Polar metabolites in Xenopus tropicalis tadpole tails during the first day of regeneration (HILIC, negative mode)

Stage 41-43 Xenopus tropicalis tadpoles had their tails amputated. A 250 µm band of tissue at the amputation site, including any regenerating tissue, was sampled at 0, 3 and 24 hours after amputation. The posterior 500 µm of uninjured tails was sampled for comparison. Regrowth of the tail in these tadpoles begins within the first day after injury.

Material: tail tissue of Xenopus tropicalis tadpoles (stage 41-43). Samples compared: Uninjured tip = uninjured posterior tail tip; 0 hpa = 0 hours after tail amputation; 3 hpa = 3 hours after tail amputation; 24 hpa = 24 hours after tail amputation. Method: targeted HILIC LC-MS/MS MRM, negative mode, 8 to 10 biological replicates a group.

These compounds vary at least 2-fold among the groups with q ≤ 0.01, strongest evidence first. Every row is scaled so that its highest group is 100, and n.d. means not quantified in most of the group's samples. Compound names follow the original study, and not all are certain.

molecule	Uninjured tip	0 hpa	3 hpa	24 hpa
2-Aminoadipic acid	13	52	100	46
Hypoxanthine	20	62	98	100
Glucuronic acid	93	52	47	100
Itaconic acid	40	41	60	100
N-Acetylneuraminic acid	36	97	76	100

Itaconic acid and hypoxanthine are highest at 24 hours, and 2-aminoadipic acid peaks at 3 hours. Itaconate is made by the enzyme ACOD1 in activated immune cells, which is consistent with an inflammatory response to the wound. The uninjured tip comes from a different, less muscular part of the tail, so it is not a perfect match for the amputation-site tissue.